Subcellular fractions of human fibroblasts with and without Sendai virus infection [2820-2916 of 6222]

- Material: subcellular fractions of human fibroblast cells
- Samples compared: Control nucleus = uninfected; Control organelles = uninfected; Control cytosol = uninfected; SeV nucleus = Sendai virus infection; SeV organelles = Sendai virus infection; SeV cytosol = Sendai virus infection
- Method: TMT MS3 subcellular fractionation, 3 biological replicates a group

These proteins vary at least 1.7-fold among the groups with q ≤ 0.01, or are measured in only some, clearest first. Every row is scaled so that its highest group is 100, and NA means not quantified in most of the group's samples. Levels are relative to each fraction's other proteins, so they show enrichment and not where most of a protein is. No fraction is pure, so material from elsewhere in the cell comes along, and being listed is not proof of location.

- STK17B, Serine/threonine-protein kinase 17B | Control nucleus = 28, Control organelles = 33, Control cytosol = 100, SeV nucleus = 23, SeV organelles = 31, SeV cytosol = 91
- MRPS22, Small ribosomal subunit protein mS22 | Control nucleus = 94, Control organelles = 100, Control cytosol = 22, SeV nucleus = 81, SeV organelles = 98, SeV cytosol = 21
- NDUFA10, NADH dehydrogenase [ubiquinone] 1 alpha subcomplex subunit 10, mitochondrial | Control nucleus = 64, Control organelles = 100, Control cytosol = 14, SeV nucleus = 59, SeV organelles = 83, SeV cytosol = 15
- TIMM10, Mitochondrial import inner membrane translocase subunit Tim10 | Control nucleus = 76, Control organelles = 100, Control cytosol = 32, SeV nucleus = 69, SeV organelles = 89, SeV cytosol = 23
- SRFBP1, Serum response factor-binding protein 1 | Control nucleus = 93, Control organelles = 26, Control cytosol = 19, SeV nucleus = 100, SeV organelles = 21, SeV cytosol = 18
- HSPA12A, Heat shock 70 kDa protein 12A | Control nucleus = 30, Control organelles = 30, Control cytosol = 100, SeV nucleus = 30, SeV organelles = 32, SeV cytosol = 96
- WDR53, WD repeat-containing protein 53 | Control nucleus = 25, Control organelles = 27, Control cytosol = 96, SeV nucleus = 25, SeV organelles = 29, SeV cytosol = 100
- ATG2A, Autophagy-related protein 2 homolog A | Control nucleus = 22, Control organelles = 35, Control cytosol = 100, SeV nucleus = 19, SeV organelles = 34, SeV cytosol = 97
- PIK3R2, Phosphatidylinositol 3-kinase regulatory subunit beta | Control nucleus = 28, Control organelles = 43, Control cytosol = 100, SeV nucleus = 29, SeV organelles = 48, SeV cytosol = 95
- MYH16, Putative uncharacterized protein MYH16 | Control nucleus = 100, Control organelles = 41, Control cytosol = 9, SeV nucleus = 89, SeV organelles = 20, SeV cytosol = 10
- INPPL1, Phosphatidylinositol 3,4,5-trisphosphate 5-phosphatase 2 | Control nucleus = 27, Control organelles = 47, Control cytosol = 100, SeV nucleus = 26, SeV organelles = 45, SeV cytosol = 95
- ARID1A, AT-rich interactive domain-containing protein 1A | Control nucleus = 98, Control organelles = 26, Control cytosol = 30, SeV nucleus = 100, SeV organelles = 21, SeV cytosol = 29
- LRRC47, Leucine-rich repeat-containing protein 47 | Control nucleus = 26, Control organelles = 40, Control cytosol = 100, SeV nucleus = 26, SeV organelles = 38, SeV cytosol = 99
- GEMIN5, Gem-associated protein 5 | Control nucleus = 29, Control organelles = 54, Control cytosol = 100, SeV nucleus = 29, SeV organelles = 61, SeV cytosol = 97
- CRYAB, Alpha-crystallin B chain | Control nucleus = 8, Control organelles = 10, Control cytosol = 100, SeV nucleus = 9, SeV organelles = 11, SeV cytosol = 98
- NUDT11, Diphosphoinositol polyphosphate phosphohydrolase 3-beta | Control nucleus = 24, Control organelles = 17, Control cytosol = 100, SeV nucleus = 18, SeV organelles = 26, SeV cytosol = 93
- SGPL1, Sphingosine-1-phosphate lyase 1 | Control nucleus = 81, Control organelles = 83, Control cytosol = 27, SeV nucleus = 100, SeV organelles = 97, SeV cytosol = 29
- PYCR1, Pyrroline-5-carboxylate reductase 1, mitochondrial | Control nucleus = 85, Control organelles = 100, Control cytosol = 21, SeV nucleus = 80, SeV organelles = 90, SeV cytosol = 20
- AFG3L2, Mitochondrial inner membrane m-AAA protease component AFG3L2 | Control nucleus = 73, Control organelles = 100, Control cytosol = 29, SeV nucleus = 72, SeV organelles = 95, SeV cytosol = 25
- SYNJ2, Synaptojanin-2 | Control nucleus = 37, Control organelles = 74, Control cytosol = 96, SeV nucleus = 30, SeV organelles = 68, SeV cytosol = 100
- COX6B1, Cytochrome c oxidase subunit 6B1 | Control nucleus = 86, Control organelles = 100, Control cytosol = 24, SeV nucleus = 77, SeV organelles = 84, SeV cytosol = 22
- BRAF, Serine/threonine-protein kinase B-raf | Control nucleus = 15, Control organelles = 31, Control cytosol = 100, SeV nucleus = 16, SeV organelles = 27, SeV cytosol = 92
- HMG20A, High mobility group protein 20A | Control nucleus = 100, Control organelles = 28, Control cytosol = 27, SeV nucleus = 83, SeV organelles = 21, SeV cytosol = 24
- BPTF, Nucleosome-remodeling factor subunit BPTF | Control nucleus = 100, Control organelles = 28, Control cytosol = 23, SeV nucleus = 90, SeV organelles = 24, SeV cytosol = 25
- PPHLN1, Periphilin-1 | Control nucleus = 100, Control organelles = 23, Control cytosol = 24, SeV nucleus = 93, SeV organelles = 22, SeV cytosol = 20
- WDR91, WD repeat-containing protein 91 | Control nucleus = 24, Control organelles = 48, Control cytosol = 93, SeV nucleus = 26, SeV organelles = 49, SeV cytosol = 100
- KPNA1, Importin subunit alpha-5 | Control nucleus = 30, Control organelles = 29, Control cytosol = 93, SeV nucleus = 34, SeV organelles = 29, SeV cytosol = 100
- SRBD1, S1 RNA-binding domain-containing protein 1 | Control nucleus = 93, Control organelles = 28, Control cytosol = 24, SeV nucleus = 100, SeV organelles = 27, SeV cytosol = 24
- RAD18, E3 ubiquitin-protein ligase RAD18 | Control nucleus = 97, Control organelles = 28, Control cytosol = 55, SeV nucleus = 100, SeV organelles = 23, SeV cytosol = 56
- FOXK2, Forkhead box protein K2 | Control nucleus = 95, Control organelles = 29, Control cytosol = 25, SeV nucleus = 100, SeV organelles = 20, SeV cytosol = 24
- PARP4, Protein mono-ADP-ribosyltransferase PARP4 | Control nucleus = 18, Control organelles = 60, Control cytosol = 100, SeV nucleus = 18, SeV organelles = 61, SeV cytosol = 88
- MCU, Calcium uniporter protein, mitochondrial | Control nucleus = 76, Control organelles = 100, Control cytosol = 25, SeV nucleus = 78, SeV organelles = 97, SeV cytosol = 23
- ABCF1, ATP-binding cassette sub-family F member 1 | Control nucleus = 21, Control organelles = 63, Control cytosol = 100, SeV nucleus = 22, SeV organelles = 56, SeV cytosol = 97
- HSPA13, Heat shock 70 kDa protein 13 | Control nucleus = 84, Control organelles = 100, Control cytosol = 29, SeV nucleus = 85, SeV organelles = 97, SeV cytosol = 29
- NELFE, Negative elongation factor E | Control nucleus = 98, Control organelles = 33, Control cytosol = 44, SeV nucleus = 100, SeV organelles = 27, SeV cytosol = 45
- NLE1, Notchless protein homolog 1 | Control nucleus = 95, Control organelles = 25, Control cytosol = 54, SeV nucleus = 100, SeV organelles = 24, SeV cytosol = 58
- MRPL35, Large ribosomal subunit protein bL35m | Control nucleus = 78, Control organelles = 100, Control cytosol = 19, SeV nucleus = 68, SeV organelles = 91, SeV cytosol = 17
- MEF2D, Myocyte-specific enhancer factor 2D | Control nucleus = 100, Control organelles = 19, Control cytosol = 19, SeV nucleus = 84, SeV organelles = 15, SeV cytosol = 19
- PPP4C, Serine/threonine-protein phosphatase 4 catalytic subunit | Control nucleus = 57, Control organelles = 15, Control cytosol = 99, SeV nucleus = 47, SeV organelles = 15, SeV cytosol = 100
- DCBLD2, Discoidin, CUB and LCCL domain-containing protein 2 | Control nucleus = 53, Control organelles = 100, Control cytosol = 23, SeV nucleus = 43, SeV organelles = 75, SeV cytosol = 25
- NCAPH, Condensin complex subunit 2 | Control nucleus = 30, Control organelles = 45, Control cytosol = 100, SeV nucleus = 30, SeV organelles = 48, SeV cytosol = 96
- SDHA, Succinate dehydrogenase [ubiquinone] flavoprotein subunit, mitochondrial | Control nucleus = 89, Control organelles = 100, Control cytosol = 26, SeV nucleus = 76, SeV organelles = 89, SeV cytosol = 27
- HECTD3, E3 ubiquitin-protein ligase HECTD3 | Control nucleus = 27, Control organelles = 35, Control cytosol = 94, SeV nucleus = 27, SeV organelles = 34, SeV cytosol = 100
- TSFM, Elongation factor Ts, mitochondrial | Control nucleus = 86, Control organelles = 100, Control cytosol = 27, SeV nucleus = 80, SeV organelles = 98, SeV cytosol = 25
- MGST1, Microsomal glutathione S-transferase 1 | Control nucleus = 68, Control organelles = 92, Control cytosol = 15, SeV nucleus = 77, SeV organelles = 100, SeV cytosol = 13
- SFXN3, Sideroflexin-3 | Control nucleus = 78, Control organelles = 100, Control cytosol = 24, SeV nucleus = 79, SeV organelles = 94, SeV cytosol = 23
- STX7, Syntaxin-7 | Control nucleus = 32, Control organelles = 93, Control cytosol = 21, SeV nucleus = 30, SeV organelles = 100, SeV cytosol = 23
- NPM3, Nucleoplasmin-3 | Control nucleus = 98, Control organelles = 23, Control cytosol = 63, SeV nucleus = 100, SeV organelles = 24, SeV cytosol = 56
- SLC1A4, Neutral amino acid transporter A | Control nucleus = 42, Control organelles = 93, Control cytosol = 18, SeV nucleus = 42, SeV organelles = 100, SeV cytosol = 16
- HDAC6, Protein deacetylase HDAC6 | Control nucleus = 22, Control organelles = 25, Control cytosol = 98, SeV nucleus = 23, SeV organelles = 33, SeV cytosol = 100
- DHCR7, 7-dehydrocholesterol reductase | Control nucleus = 97, Control organelles = 95, Control cytosol = 23, SeV nucleus = 87, SeV organelles = 100, SeV cytosol = 22
- VTI1A, Vesicle transport through interaction with t-SNAREs homolog 1A | Control nucleus = 34, Control organelles = 100, Control cytosol = 19, SeV nucleus = 35, SeV organelles = 96, SeV cytosol = 16
- AIDA, Axin interactor, dorsalization-associated protein | Control nucleus = 29, Control organelles = 60, Control cytosol = 89, SeV nucleus = 30, SeV organelles = 63, SeV cytosol = 100
- MAGED2, Melanoma-associated antigen D2 | Control nucleus = 25, Control organelles = 30, Control cytosol = 100, SeV nucleus = 28, SeV organelles = 28, SeV cytosol = 88
- CACYBP, Calcyclin-binding protein | Control nucleus = 27, Control organelles = 43, Control cytosol = 91, SeV nucleus = 27, SeV organelles = 43, SeV cytosol = 100
- CHD3, Chromodomain-helicase-DNA-binding protein 3 | Control nucleus = 85, Control organelles = 23, Control cytosol = 25, SeV nucleus = 100, SeV organelles = 20, SeV cytosol = 24
- TRIM26, Tripartite motif-containing protein 26 | Control nucleus = 17, Control organelles = 21, Control cytosol = 69, SeV nucleus = 20, SeV organelles = 30, SeV cytosol = 100
- USP28, Ubiquitin carboxyl-terminal hydrolase 28 | Control nucleus = 80, Control organelles = 26, Control cytosol = 100, SeV nucleus = 85, SeV organelles = 27, SeV cytosol = 98
- KLF16, Krueppel-like factor 16 | Control nucleus = 94, Control organelles = 29, Control cytosol = 23, SeV nucleus = 100, SeV organelles = 26, SeV cytosol = 22
- EPHX1, Epoxide hydrolase 1 | Control nucleus = 70, Control organelles = 96, Control cytosol = 20, SeV nucleus = 67, SeV organelles = 100, SeV cytosol = 19
- PSMB2, Proteasome subunit beta type-2 | Control nucleus = 35, Control organelles = 25, Control cytosol = 97, SeV nucleus = 30, SeV organelles = 24, SeV cytosol = 100
- TP53, Cellular tumor antigen p53 | Control nucleus = 100, Control organelles = 23, Control cytosol = 33, SeV nucleus = 72, SeV organelles = 20, SeV cytosol = 33
- CCT8, T-complex protein 1 subunit theta | Control nucleus = 30, Control organelles = 57, Control cytosol = 100, SeV nucleus = 31, SeV organelles = 55, SeV cytosol = 92
- IST1, IST1 homolog | Control nucleus = 27, Control organelles = 56, Control cytosol = 99, SeV nucleus = 28, SeV organelles = 67, SeV cytosol = 100
- NGDN, Neuroguidin | Control nucleus = 85, Control organelles = 15, Control cytosol = 22, SeV nucleus = 100, SeV organelles = 15, SeV cytosol = 19
- TOPBP1, DNA topoisomerase 2-binding protein 1 | Control nucleus = 100, Control organelles = 21, Control cytosol = 19, SeV nucleus = 95, SeV organelles = 19, SeV cytosol = 16
- BMS1, Ribosome biogenesis protein BMS1 homolog | Control nucleus = 100, Control organelles = 21, Control cytosol = 32, SeV nucleus = 99, SeV organelles = 20, SeV cytosol = 32
- PREB, Guanine nucleotide-exchange factor SEC12 | Control nucleus = 74, Control organelles = 100, Control cytosol = 21, SeV nucleus = 82, SeV organelles = 96, SeV cytosol = 23
- TPT1, Translationally-controlled tumor protein | Control nucleus = 30, Control organelles = 24, Control cytosol = 100, SeV nucleus = 29, SeV organelles = 30, SeV cytosol = 92
- KHDC4, KH homology domain-containing protein 4 | Control nucleus = 100, Control organelles = 20, Control cytosol = 19, SeV nucleus = 100, SeV organelles = 14, SeV cytosol = 18
- RNASEH2B, Ribonuclease H2 subunit B | Control nucleus = 100, Control organelles = 28, Control cytosol = 61, SeV nucleus = 98, SeV organelles = 27, SeV cytosol = 63
- GTF3C5, General transcription factor 3C polypeptide 5 | Control nucleus = 88, Control organelles = 23, Control cytosol = 61, SeV nucleus = 100, SeV organelles = 22, SeV cytosol = 58
- OBSL1, Obscurin-like protein 1 | Control nucleus = 29, Control organelles = 31, Control cytosol = 98, SeV nucleus = 29, SeV organelles = 30, SeV cytosol = 100
- LONP1, Lon protease homolog, mitochondrial | Control nucleus = 77, Control organelles = 100, Control cytosol = 29, SeV nucleus = 70, SeV organelles = 82, SeV cytosol = 26
- MYH11, Myosin-11 | Control nucleus = 59, Control organelles = 32, Control cytosol = 100, SeV nucleus = 57, SeV organelles = 35, SeV cytosol = 99
- COL6A2, Collagen alpha-2(VI) chain | Control nucleus = 92, Control organelles = 92, Control cytosol = 27, SeV nucleus = 100, SeV organelles = 87, SeV cytosol = 27
- WASHC4, WASH complex subunit 4 | Control nucleus = 32, Control organelles = 88, Control cytosol = 61, SeV nucleus = 30, SeV organelles = 100, SeV cytosol = 66
- MED17, Mediator of RNA polymerase II transcription subunit 17 | Control nucleus = 100, Control organelles = 30, Control cytosol = 31, SeV nucleus = 97, SeV organelles = 24, SeV cytosol = 32
- FLNA, Filamin-A | Control nucleus = 59, Control organelles = 29, Control cytosol = 100, SeV nucleus = 57, SeV organelles = 35, SeV cytosol = 96
- OSBPL5, Oxysterol-binding protein-related protein 5 | Control nucleus = 81, Control organelles = 100, Control cytosol = 24, SeV nucleus = 75, SeV organelles = 96, SeV cytosol = 23
- TRMT10C, tRNA methyltransferase 10 homolog C | Control nucleus = 82, Control organelles = 100, Control cytosol = 21, SeV nucleus = 73, SeV organelles = 83, SeV cytosol = 23
- STAT6, Signal transducer and activator of transcription 6 | Control nucleus = 27, Control organelles = 41, Control cytosol = 89, SeV nucleus = 24, SeV organelles = 43, SeV cytosol = 100
- STAT2, Signal transducer and activator of transcription 2 | Control nucleus = 22, Control organelles = 32, Control cytosol = 97, SeV nucleus = 32, SeV organelles = 53, SeV cytosol = 100
- LIMD1, LIM domain-containing protein 1 | Control nucleus = 31, Control organelles = 28, Control cytosol = 100, SeV nucleus = 28, SeV organelles = 30, SeV cytosol = 99
- PJA2, E3 ubiquitin-protein ligase Praja-2 | Control nucleus = 14, Control organelles = 17, Control cytosol = 100, SeV nucleus = 14, SeV organelles = 18, SeV cytosol = 88
- SLC44A2, Choline transporter-like protein 2 | Control nucleus = 59, Control organelles = 98, Control cytosol = 26, SeV nucleus = 61, SeV organelles = 100, SeV cytosol = 26
- POLD2, DNA polymerase delta subunit 2 | Control nucleus = 87, Control organelles = 32, Control cytosol = 88, SeV nucleus = 83, SeV organelles = 30, SeV cytosol = 100
- CHMP2B, Charged multivesicular body protein 2b | Control nucleus = 26, Control organelles = 42, Control cytosol = 100, SeV nucleus = 23, SeV organelles = 54, SeV cytosol = 86
- BSDC1, BSD domain-containing protein 1 | Control nucleus = 22, Control organelles = 58, Control cytosol = 100, SeV nucleus = 27, SeV organelles = 61, SeV cytosol = 96
- OSGEP, tRNA N6-adenosine threonylcarbamoyltransferase | Control nucleus = 30, Control organelles = 13, Control cytosol = 93, SeV nucleus = 27, SeV organelles = 13, SeV cytosol = 100
- RACGAP1, Rac GTPase-activating protein 1 | Control nucleus = 87, Control organelles = 59, Control cytosol = 22, SeV nucleus = 100, SeV organelles = 53, SeV cytosol = 19
- RTN4, Reticulon-4 | Control nucleus = 67, Control organelles = 97, Control cytosol = 23, SeV nucleus = 69, SeV organelles = 100, SeV cytosol = 23
- GTF3C1, General transcription factor 3C polypeptide 1 | Control nucleus = 90, Control organelles = 30, Control cytosol = 34, SeV nucleus = 100, SeV organelles = 26, SeV cytosol = 29
- STRBP, Spermatid perinuclear RNA-binding protein | Control nucleus = 100, Control organelles = 17, Control cytosol = 11, SeV nucleus = 91, SeV organelles = 16, SeV cytosol = 11
- RDH14, Retinol dehydrogenase 14 | Control nucleus = 68, Control organelles = 100, Control cytosol = 27, SeV nucleus = 65, SeV organelles = 96, SeV cytosol = 25
- POLR1A, DNA-directed RNA polymerase I subunit RPA1 | Control nucleus = 90, Control organelles = 33, Control cytosol = 32, SeV nucleus = 100, SeV organelles = 25, SeV cytosol = 29
- HNRNPK, Heterogeneous nuclear ribonucleoprotein K | Control nucleus = 99, Control organelles = 31, Control cytosol = 48, SeV nucleus = 100, SeV organelles = 29, SeV cytosol = 45